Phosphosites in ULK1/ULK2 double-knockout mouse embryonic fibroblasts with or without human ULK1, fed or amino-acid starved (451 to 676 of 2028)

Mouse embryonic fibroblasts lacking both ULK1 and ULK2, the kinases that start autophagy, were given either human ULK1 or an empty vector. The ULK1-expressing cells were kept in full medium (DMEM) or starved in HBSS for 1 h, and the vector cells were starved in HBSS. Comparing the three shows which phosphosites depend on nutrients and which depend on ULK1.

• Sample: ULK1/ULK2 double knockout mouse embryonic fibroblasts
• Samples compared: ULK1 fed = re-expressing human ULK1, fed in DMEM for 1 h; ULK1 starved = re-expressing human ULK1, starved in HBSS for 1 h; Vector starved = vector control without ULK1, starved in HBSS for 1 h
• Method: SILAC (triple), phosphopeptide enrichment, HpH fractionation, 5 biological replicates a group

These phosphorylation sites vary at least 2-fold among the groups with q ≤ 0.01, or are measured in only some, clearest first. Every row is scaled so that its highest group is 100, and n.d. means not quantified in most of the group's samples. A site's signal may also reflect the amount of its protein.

• Pygb S8 [Q8CI94]: ULK1 fed = 76, ULK1 starved = 100, Vector starved = 8
• Vamp7 S167 [P70280]: ULK1 fed = 100, ULK1 starved = 91, Vector starved = 17
• Snu13 S122 [Q9D0T1]: ULK1 fed = 100, ULK1 starved = 78, Vector starved = 16
• Ube4b T61 [Q9ES00]: ULK1 fed = 24, ULK1 starved = 100, Vector starved = 57
• Atg13 S354 [Q91YI1]: ULK1 fed = 50, ULK1 starved = 100, Vector starved = 15
• Fam171a1 S460 [A2ATK9]: ULK1 fed = 20, ULK1 starved = 76, Vector starved = 100
• Slc5a6 S607 [Q5U4D8]: ULK1 fed = 100, ULK1 starved = 84, Vector starved = 10
• Bbc3 S10 [Q99ML1]: ULK1 fed = 43, ULK1 starved = 100, Vector starved = 24
• Champ1 S276 [Q8K327]: ULK1 fed = 100, ULK1 starved = 37, Vector starved = 33
• Oxr1 S202 [Q4KMM3]: ULK1 fed = 100, ULK1 starved = 52, Vector starved = 18
• Hsp90ab1 S391 [P11499]: ULK1 fed = 55, ULK1 starved = 100, Vector starved = 21
• Cct3 S244 [P80318]: ULK1 fed = 79, ULK1 starved = 100, Vector starved = 28
• Itsn1 S623 [Q9Z0R4]: ULK1 fed = 100, ULK1 starved = 42, Vector starved = 24
• Atad1 S317 [Q9D5T0]: ULK1 fed = 88, ULK1 starved = 100, Vector starved = 25
• Panx1 S405 [Q9JIP4]: ULK1 fed = 100, ULK1 starved = 96, Vector starved = 16
• Huwe1 S3754 [Q7TMY8]: ULK1 fed = 62, ULK1 starved = 100, Vector starved = 18
• Klf10 S205 [O89091]: ULK1 fed = 100, ULK1 starved = 32, Vector starved = 24
• Cdca7 S225 [Q9D0M2]: ULK1 fed = 100, ULK1 starved = 29, Vector starved = 24
• Ahnak S1169 [E9Q616]: ULK1 fed = 100, ULK1 starved = 67, Vector starved = 31
• Phldb2 S347 [Q8K1N2]: ULK1 fed = 100, ULK1 starved = 69, Vector starved = 26
• Lrrfip1 S501 [Q3UZ39]: ULK1 fed = 25, ULK1 starved = 56, Vector starved = 100
• Rif1 S1043 [Q6PR54]: ULK1 fed = 22, ULK1 starved = 82, Vector starved = 100
• Arfgef1 S1076 [G3X9K3]: ULK1 fed = 31, ULK1 starved = 65, Vector starved = 100
• Rps21 S65 [Q9CQR2]: ULK1 fed = 100, ULK1 starved = 21, Vector starved = 18
• Stx12 S142 [Q9ER00]: ULK1 fed = 100, ULK1 starved = 29, Vector starved = 28
• Tuba4a S340 [P68368]: ULK1 fed = 81, ULK1 starved = 100, Vector starved = 31
• Rb1cc1 S1087 [Q9ESK9]: ULK1 fed = 53, ULK1 starved = 100, Vector starved = 15
• Gpbp1 S381 [Q6NXH3]: ULK1 fed = 100, ULK1 starved = 68, Vector starved = 25
• Pdcd4 S457 [Q61823]: ULK1 fed = 100, ULK1 starved = 47, Vector starved = 22
• Vmp1 S29 [Q99KU0]: ULK1 fed = 77, ULK1 starved = 100, Vector starved = 8
• Copa S814 [Q8CIE6]: ULK1 fed = 60, ULK1 starved = 100, Vector starved = 16
• Depdc5 S579 [P61460]: ULK1 fed = 100, ULK1 starved = 24, Vector starved = 21
• Epb41l3 S451 [Q9WV92]: ULK1 fed = 98, ULK1 starved = 100, Vector starved = 31
• Rragc S15 [Q99K70]: ULK1 fed = 100, ULK1 starved = 55, Vector starved = 30
• Sugt1 S292 [Q9CX34]: ULK1 fed = 21, ULK1 starved = 56, Vector starved = 100
• Arhgef2 S940 [Q60875]: ULK1 fed = 29, ULK1 starved = 79, Vector starved = 100
• Zc3hav1 S350 [Q3UPF5]: ULK1 fed = 100, ULK1 starved = 26, Vector starved = 28
• Hsp90ab1 S58 [P11499]: ULK1 fed = 37, ULK1 starved = 100, Vector starved = 13
• Nomo1 S1197 [Q6GQT9]: ULK1 fed = 82, ULK1 starved = 100, Vector starved = 33
• Rab6a S184 [P35279]: ULK1 fed = 41, ULK1 starved = 100, Vector starved = 29
• Dnajc14 S517 [Q921R4]: ULK1 fed = 96, ULK1 starved = 100, Vector starved = 7
• Dlg1 S568 [Q811D0]: ULK1 fed = 100, ULK1 starved = 96, Vector starved = 27
• Psmd2 S134 [Q8VDM4]: ULK1 fed = 73, ULK1 starved = 100, Vector starved = 13
• Golgb1 S2727 [E9PVZ8]: ULK1 fed = 100, ULK1 starved = 96, Vector starved = 14
• Mme S4 [Q61391]: ULK1 fed = 100, ULK1 starved = 21, Vector starved = 34
• Nfxl1 S715 [E9Q8I7]: ULK1 fed = 84, ULK1 starved = 100, Vector starved = 22
• Tcirg1 S693 [Q9JHF5]: ULK1 fed = 100, ULK1 starved = 68, Vector starved = 32
• Pphln1 S215 [Q8K2H1]: ULK1 fed = 34, ULK1 starved = 82, Vector starved = 100
• Nes S919 [Q6P5H2]: ULK1 fed = 73, ULK1 starved = 100, Vector starved = 23
• Msn S407 [P26041]: ULK1 fed = 79, ULK1 starved = 100, Vector starved = 28
• Hspa12b S25 [Q9CZJ2]: ULK1 fed = 23, ULK1 starved = 27, Vector starved = 100
• Pds5b S1162 [Q4VA53]: ULK1 fed = 38, ULK1 starved = 89, Vector starved = 100
• Wdfy3 S1940 [Q6VNB8]: ULK1 fed = 100, ULK1 starved = 94, Vector starved = 13
• Lrrk2 S935 [Q5S006]: ULK1 fed = 26, ULK1 starved = 51, Vector starved = 100
• Per1 S704 [O35973]: ULK1 fed = 33, ULK1 starved = 86, Vector starved = 100
• Gprin3 S531 [Q8BWS5]: ULK1 fed = 25, ULK1 starved = 73, Vector starved = 100
• Gosr1 S52 [O88630]: ULK1 fed = 100, ULK1 starved = 21, Vector starved = 21
• Gtf3c2 S163 [Q8BL74]: ULK1 fed = 30, ULK1 starved = 70, Vector starved = 100
• Micall1 S494 [Q8BGT6]: ULK1 fed = 18, ULK1 starved = 95, Vector starved = 100
• Morc3 S563 [F7BJB9]: ULK1 fed = 100, ULK1 starved = 44, Vector starved = 34
• Ung S43 [P97931]: ULK1 fed = 100, ULK1 starved = 31, Vector starved = 32
• Ncbp1 S22 [Q3UYV9]: ULK1 fed = 100, ULK1 starved = 30, Vector starved = 26
• Znrf2 S18 [Q71FD5]: ULK1 fed = 100, ULK1 starved = 34, Vector starved = 33
• Per2 S971 [O54943]: ULK1 fed = 27, ULK1 starved = 82, Vector starved = 100
• Hspa12b T42 [Q9CZJ2]: ULK1 fed = 17, ULK1 starved = 26, Vector starved = 100
• Rif1 T1044 [Q6PR54]: ULK1 fed = 22, ULK1 starved = 81, Vector starved = 100
• Dpysl2 T509 [O08553]: ULK1 fed = 32, ULK1 starved = 70, Vector starved = 100
• Map1b S1789 [P14873]: ULK1 fed = 36, ULK1 starved = 100, Vector starved = 100
• Nup107 S660 [Q8BH74]: ULK1 fed = 71, ULK1 starved = 100, Vector starved = 20
• Vcl S380 [Q64727]: ULK1 fed = 100, ULK1 starved = 93, Vector starved = 13
• Senp7 S12 [Q8BUH8]: ULK1 fed = 100, ULK1 starved = 32, Vector starved = 23
• Map1b S1334 [P14873]: ULK1 fed = 27, ULK1 starved = 96, Vector starved = 100
• Micall1 S496 [Q8BGT6]: ULK1 fed = 32, ULK1 starved = 100, Vector starved = 100
• Senp2 S332 [Q91ZX6]: ULK1 fed = 100, ULK1 starved = 27, Vector starved = 22
• Ldb3 S123 [Q9JKS4]: ULK1 fed = 30, ULK1 starved = 57, Vector starved = 100
• Dab2 S227 [P98078]: ULK1 fed = 100, ULK1 starved = 37, Vector starved = 31
• Cux1 S284 [P53564]: ULK1 fed = 52, ULK1 starved = 100, Vector starved = 13
• Ano1 S106 [Q8BHY3]: ULK1 fed = 100, ULK1 starved = 86, Vector starved = 22
• Ywhae S233 [P62259]: ULK1 fed = 76, ULK1 starved = 100, Vector starved = 16
• Itfg2 S104 [Q91WI7]: ULK1 fed = 72, ULK1 starved = 100, Vector starved = 16
• Spp1 S231 [P10923]: ULK1 fed = 100, ULK1 starved = 24, Vector starved = 32
• Ranbp10 S490 [Q6VN19]: ULK1 fed = 38, ULK1 starved = 91, Vector starved = 100
• Apobr S699 [Q8VBT6]: ULK1 fed = 62, ULK1 starved = 100, Vector starved = 19
• Tmcc1 S388 [Q69ZZ6]: ULK1 fed = 100, ULK1 starved = 99, Vector starved = 23
• Nomo1 S1196 [Q6GQT9]: ULK1 fed = 81, ULK1 starved = 100, Vector starved = 37
• Vcp S7 [Q01853]: ULK1 fed = 45, ULK1 starved = 100, Vector starved = 15
• Bmi1 S314 [P25916]: ULK1 fed = 100, ULK1 starved = 34, Vector starved = 32
• Arfgap1 S379 [Q9EPJ9]: ULK1 fed = 81, ULK1 starved = 100, Vector starved = 18
• Map1b S1317 [P14873]: ULK1 fed = 24, ULK1 starved = 100, Vector starved = 56
• Tbx3 S435 [P70324]: ULK1 fed = 100, ULK1 starved = 53, Vector starved = 31
• Micall1 S481 [Q8BGT6]: ULK1 fed = 33, ULK1 starved = 100, Vector starved = 95
• Irf3 S131 [P70671]: ULK1 fed = 27, ULK1 starved = 81, Vector starved = 100
• Ahnak S1339 [E9Q616]: ULK1 fed = 100, ULK1 starved = 78, Vector starved = 28
• Zfhx4 S45 [Q9JJN2]: ULK1 fed = 28, ULK1 starved = 74, Vector starved = 100
• Myo9b S1327 [Q9QY06]: ULK1 fed = 75, ULK1 starved = 100, Vector starved = 23
• Phgdh S287 [Q61753]: ULK1 fed = 43, ULK1 starved = 100, Vector starved = 9
• Dgcr8 S373 [Q9EQM6]: ULK1 fed = 38, ULK1 starved = 97, Vector starved = 100
• Mrtfb S66 [P59759]: ULK1 fed = 100, ULK1 starved = 25, Vector starved = 30
• Strn S191 [O55106]: ULK1 fed = 100, ULK1 starved = 93, Vector starved = 27
• Map1b S1775 [P14873]: ULK1 fed = 32, ULK1 starved = 98, Vector starved = 100
• Arfgap1 S368 [Q9EPJ9]: ULK1 fed = 77, ULK1 starved = 100, Vector starved = 13
• Nexn S436 [Q7TPW1]: ULK1 fed = 32, ULK1 starved = 45, Vector starved = 100
• Rps10 S146 [P63325]: ULK1 fed = 100, ULK1 starved = 50, Vector starved = 34
• Mettl16 T459 [Q9CQG2]: ULK1 fed = 42, ULK1 starved = 99, Vector starved = 100
• Huwe1 S2362 [Q7TMY8]: ULK1 fed = 31, ULK1 starved = 82, Vector starved = 100
• Akt1s1 S203 [Q9D1F4]: ULK1 fed = 15, ULK1 starved = 74, Vector starved = 100
• Golgb1 S2655 [E9PVZ8]: ULK1 fed = 34, ULK1 starved = 50, Vector starved = 100
• Hsp90aa1 S316 [P07901]: ULK1 fed = 88, ULK1 starved = 100, Vector starved = 29
• Map1b S1497 [P14873]: ULK1 fed = 39, ULK1 starved = 98, Vector starved = 100
• Msn S491 [P26041]: ULK1 fed = 62, ULK1 starved = 100, Vector starved = 29
• Rai14 S438 [Q9EP71]: ULK1 fed = 100, ULK1 starved = 94, Vector starved = 34
• Plekho2 S261 [Q8K124]: ULK1 fed = 100, ULK1 starved = 100, Vector starved = 24
• Huwe1 S2266 [Q7TMY8]: ULK1 fed = 60, ULK1 starved = 100, Vector starved = 11
• Flna S968 [Q8BTM8]: ULK1 fed = 67, ULK1 starved = 100, Vector starved = 33
• Picalm S443 [Q7M6Y3]: ULK1 fed = 77, ULK1 starved = 100, Vector starved = 20
• Nmd3 S468 [Q99L48]: ULK1 fed = 28, ULK1 starved = 68, Vector starved = 100
• Pnn S700 [O35691]: ULK1 fed = 100, ULK1 starved = 39, Vector starved = 35
• Snx16 S83 [Q8C080]: ULK1 fed = 100, ULK1 starved = 67, Vector starved = 28
• Stmn1 S16 [P54227]: ULK1 fed = 100, ULK1 starved = 35, Vector starved = 35
• Sgta S307 [Q8BJU0]: ULK1 fed = 100, ULK1 starved = 36, Vector starved = 33
• Gpr107 S537 [Q8BUV8]: ULK1 fed = 24, ULK1 starved = 42, Vector starved = 100
• Flnb S2298 [Q80X90]: ULK1 fed = 67, ULK1 starved = 100, Vector starved = 16
• Akap12 S489 [Q9WTQ5]: ULK1 fed = 100, ULK1 starved = 96, Vector starved = 33
• Golga1 S587 [Q9CW79]: ULK1 fed = 73, ULK1 starved = 100, Vector starved = 15
• Eya4 S29 [Q9Z191]: ULK1 fed = 96, ULK1 starved = 100, Vector starved = 27
• Dpysl3 S522 [Q62188]: ULK1 fed = 32, ULK1 starved = 97, Vector starved = 100
• Lin9 S309 [Q8C735]: ULK1 fed = 100, ULK1 starved = 33, Vector starved = 40
• Ahnak S780 [E9Q616]: ULK1 fed = 100, ULK1 starved = 83, Vector starved = 31
• Dlg1 S571 [Q811D0]: ULK1 fed = 88, ULK1 starved = 100, Vector starved = 25
• Sfswap S887 [Q3USH5]: ULK1 fed = 100, ULK1 starved = 16, Vector starved = 14
• Rnf187 S200 [Q8BFX1]: ULK1 fed = 100, ULK1 starved = 54, Vector starved = 30
• Ncbp1 T21 [Q3UYV9]: ULK1 fed = 100, ULK1 starved = 33, Vector starved = 31
• Larp1 T765 [Q6ZQ58]: ULK1 fed = 100, ULK1 starved = 35, Vector starved = 19
• Prune2 S1232 [Q52KR3]: ULK1 fed = 34, ULK1 starved = 93, Vector starved = 100
• Ddx50 S85 [Q99MJ9]: ULK1 fed = 100, ULK1 starved = 46, Vector starved = 37
• Edc3 S161 [Q8K2D3]: ULK1 fed = 100, ULK1 starved = 39, Vector starved = 33
• Pex19 S146 [Q8VCI5]: ULK1 fed = 86, ULK1 starved = 100, Vector starved = 22
• Pnisr S313 [A2AJT4]: ULK1 fed = 100, ULK1 starved = 18, Vector starved = 17
• Slc1a5 S544 [P51912]: ULK1 fed = 45, ULK1 starved = 100, Vector starved = 19
• Pbxip1 S44 [Q3TVI8]: ULK1 fed = 66, ULK1 starved = 100, Vector starved = 12
• Tfe3 S553 [Q64092]: ULK1 fed = 35, ULK1 starved = 96, Vector starved = 100
• Vamp3 S67 [P63024]: ULK1 fed = 100, ULK1 starved = 86, Vector starved = 21
• Spp1 S162 [P10923]: ULK1 fed = 100, ULK1 starved = 27, Vector starved = 45
• Ophn1 T736 [Q99J31]: ULK1 fed = 33, ULK1 starved = 95, Vector starved = 100
• Tmem41a S250 [Q9D8U2]: ULK1 fed = 91, ULK1 starved = 100, Vector starved = 10
• Q9CYI0 S8 Protein Njmu-R1: ULK1 fed = 78, ULK1 starved = 100, Vector starved = 35
• Tbc1d5 S563 [Q80XQ2]: ULK1 fed = 100, ULK1 starved = 27, Vector starved = 24
• Bclaf1 S263 [Q8K019]: ULK1 fed = 24, ULK1 starved = 75, Vector starved = 100
• Jund S90 [P15066]: ULK1 fed = 100, ULK1 starved = 41, Vector starved = 32
• Bnip3l S167 [Q9Z2F7]: ULK1 fed = 100, ULK1 starved = 79, Vector starved = 22
• Pnisr S311 [A2AJT4]: ULK1 fed = 100, ULK1 starved = 16, Vector starved = 16
• Spag9 S347 [Q58A65]: ULK1 fed = 100, ULK1 starved = 99, Vector starved = 25
• Hdac4 S398 [Q6NZM9]: ULK1 fed = 100, ULK1 starved = 44, Vector starved = 36
• Usp47 S934 [Q8BY87]: ULK1 fed = 40, ULK1 starved = 55, Vector starved = 100
• Flna S1459 [Q8BTM8]: ULK1 fed = 39, ULK1 starved = 83, Vector starved = 100
• Dync1i1 S162 [O88485]: ULK1 fed = 100, ULK1 starved = 19, Vector starved = 18
• Acly S455 [Q91V92]: ULK1 fed = 100, ULK1 starved = 37, Vector starved = 34
• Zc3h7b T224 [F8VPP8]: ULK1 fed = 100, ULK1 starved = 29, Vector starved = 30
• Cit S1999 [P49025]: ULK1 fed = 41, ULK1 starved = 84, Vector starved = 100
• Pom121 S83 [Q8K3Z9]: ULK1 fed = 100, ULK1 starved = 57, Vector starved = 19
• Slc38a1 S56 [Q8K2P7]: ULK1 fed = 50, ULK1 starved = 100, Vector starved = 18
• Bud23 S219 [Q9CY21]: ULK1 fed = 77, ULK1 starved = 100, Vector starved = 20
• Cbx8 S284 [Q9QXV1]: ULK1 fed = 100, ULK1 starved = 33, Vector starved = 36
• Jund S100 [P15066]: ULK1 fed = 100, ULK1 starved = 41, Vector starved = 35
• Rab11b T3 [P46638]: ULK1 fed = 52, ULK1 starved = 100, Vector starved = 23
• Micall2 T831 [Q3TN34]: ULK1 fed = 100, ULK1 starved = 36, Vector starved = 39
• Map1b S25 [P14873]: ULK1 fed = 36, ULK1 starved = 100, Vector starved = 96
• Usp37 S212 [Q8C0R0]: ULK1 fed = 100, ULK1 starved = 27, Vector starved = 22
• Slc5a3 S576 [Q9JKZ2]: ULK1 fed = 56, ULK1 starved = 100, Vector starved = 16
• Rtn4 S12 [Q99P72]: ULK1 fed = 100, ULK1 starved = 61, Vector starved = 17
• Tnrc18 S2681 [Q80WC3]: ULK1 fed = 100, ULK1 starved = 30, Vector starved = 27
• Eif4g1 S1211 [Q6NZJ6]: ULK1 fed = 31, ULK1 starved = 100, Vector starved = 71
• Dab2 S727 [P98078]: ULK1 fed = 100, ULK1 starved = 44, Vector starved = 22
• Pakap S682 [O54931]: ULK1 fed = 100, ULK1 starved = 78, Vector starved = 24
• Spag9 T217 [Q58A65]: ULK1 fed = 100, ULK1 starved = 31, Vector starved = 52
• Tbc1d4 S595 [Q8BYJ6]: ULK1 fed = 100, ULK1 starved = 26, Vector starved = 44
• Iws1 T672 [Q8C1D8]: ULK1 fed = 26, ULK1 starved = 90, Vector starved = 100
• Limch1 S757 [Q3UH68]: ULK1 fed = 100, ULK1 starved = 51, Vector starved = 35
• Dpysl2 T514 [O08553]: ULK1 fed = 40, ULK1 starved = 83, Vector starved = 100
• Yap1 S46 [P46938]: ULK1 fed = 36, ULK1 starved = 83, Vector starved = 100
• Ociad1 S143 [Q9CRD0]: ULK1 fed = 83, ULK1 starved = 100, Vector starved = 23
• Dpf2 S142 [Q61103]: ULK1 fed = 37, ULK1 starved = 88, Vector starved = 100
• Dab2 S401 [P98078]: ULK1 fed = 100, ULK1 starved = 41, Vector starved = 25
• Ugdh T474 [O70475]: ULK1 fed = 100, ULK1 starved = 39, Vector starved = 41
• Prune2 S1876 [Q52KR3]: ULK1 fed = 28, ULK1 starved = 71, Vector starved = 100
• Nek1 S953 [P51954]: ULK1 fed = 38, ULK1 starved = 91, Vector starved = 100
• Zzef1 S1535 [Q5SSH7]: ULK1 fed = 100, ULK1 starved = 25, Vector starved = 36
• Eef1d T147 [P57776]: ULK1 fed = 42, ULK1 starved = 100, Vector starved = 94
• Tfe3 S557 [Q64092]: ULK1 fed = 25, ULK1 starved = 88, Vector starved = 100
• Kmt2d S1791 [Q6PDK2]: ULK1 fed = 25, ULK1 starved = 61, Vector starved = 100
• Prrc2c S904 [Q3TLH4]: ULK1 fed = 100, ULK1 starved = 16, Vector starved = 14
• H1-4 T18 [P43274]: ULK1 fed = 100, ULK1 starved = 28, Vector starved = 42
• Eef1d S133 [P57776]: ULK1 fed = 39, ULK1 starved = 100, Vector starved = 89
• Wdr24 S470 [Q8CFJ9]: ULK1 fed = 82, ULK1 starved = 100, Vector starved = 28
• Map1b S541 [P14873]: ULK1 fed = 36, ULK1 starved = 100, Vector starved = 100
• Pex19 S35 [Q8VCI5]: ULK1 fed = 36, ULK1 starved = 81, Vector starved = 100
• Map1b S1247 [P14873]: ULK1 fed = 40, ULK1 starved = 100, Vector starved = 89
• Baiap2 S455 [Q8BKX1]: ULK1 fed = 37, ULK1 starved = 83, Vector starved = 100
• Map1b S1255 [P14873]: ULK1 fed = 36, ULK1 starved = 100, Vector starved = 97
• Fermt2 S666 [Q8CIB5]: ULK1 fed = 86, ULK1 starved = 100, Vector starved = 33
• Sipa1 S72 [P46062]: ULK1 fed = 100, ULK1 starved = 34, Vector starved = 26
• Chd8 S2520 [Q09XV5]: ULK1 fed = 29, ULK1 starved = 69, Vector starved = 100
• Acin1 S710 [Q9JIX8]: ULK1 fed = 100, ULK1 starved = 40, Vector starved = 36
• Bltp1 S4539 [A2AAE1]: ULK1 fed = 100, ULK1 starved = 91, Vector starved = 29
• Map2k4 S78 [P47809]: ULK1 fed = 100, ULK1 starved = 28, Vector starved = 42
• Phf14 S828 [Q9D4H9]: ULK1 fed = 100, ULK1 starved = 38, Vector starved = 25
• Map1b S1371 [P14873]: ULK1 fed = 37, ULK1 starved = 100, Vector starved = 92
• Vim S420 [P20152]: ULK1 fed = 100, ULK1 starved = 82, Vector starved = 36
• Erbin S440 [Q80TH2]: ULK1 fed = 92, ULK1 starved = 100, Vector starved = 29
• Mettl3 S50 [Q8C3P7]: ULK1 fed = 30, ULK1 starved = 68, Vector starved = 100
• Etv3 S245 [Q8R4Z4]: ULK1 fed = 100, ULK1 starved = 22, Vector starved = 21
• Spp1 S290 [P10923]: ULK1 fed = 100, ULK1 starved = 32, Vector starved = 45
• Tpr S1045 [F6ZDS4]: ULK1 fed = 89, ULK1 starved = 100, Vector starved = 13
• Wdhd1 S1077 [P59328]: ULK1 fed = 100, ULK1 starved = 11, Vector starved = 14
• Pik3r4 S905 [Q8VD65]: ULK1 fed = 100, ULK1 starved = 60, Vector starved = 36
• Mlf1 S34 [Q9QWV4]: ULK1 fed = 100, ULK1 starved = 37, Vector starved = 33
• Nop53 S329 [Q8BK35]: ULK1 fed = 30, ULK1 starved = 67, Vector starved = 100
• Slc7a6os S176 [Q7TPE5]: ULK1 fed = 91, ULK1 starved = 100, Vector starved = 14
• Map3k20 S687 [Q9ESL4]: ULK1 fed = 35, ULK1 starved = 100, Vector starved = 89
• Tcof1 S1077 [O08784]: ULK1 fed = 29, ULK1 starved = 100, Vector starved = 52
• Sun1 S109 [Q9D666]: ULK1 fed = 100, ULK1 starved = 57, Vector starved = 28
• Phip S1315 [Q8VDD9]: ULK1 fed = 100, ULK1 starved = 34, Vector starved = 24
• Plekhg3 S502 [Q4VAC9]: ULK1 fed = 36, ULK1 starved = 76, Vector starved = 100
• Fzd6 S526 [Q61089]: ULK1 fed = 62, ULK1 starved = 100, Vector starved = 33
• Snx19 S412 [Q6P4T1]: ULK1 fed = 100, ULK1 starved = 63, Vector starved = 27
• Epn1 T469 [Q80VP1]: ULK1 fed = 33, ULK1 starved = 97, Vector starved = 100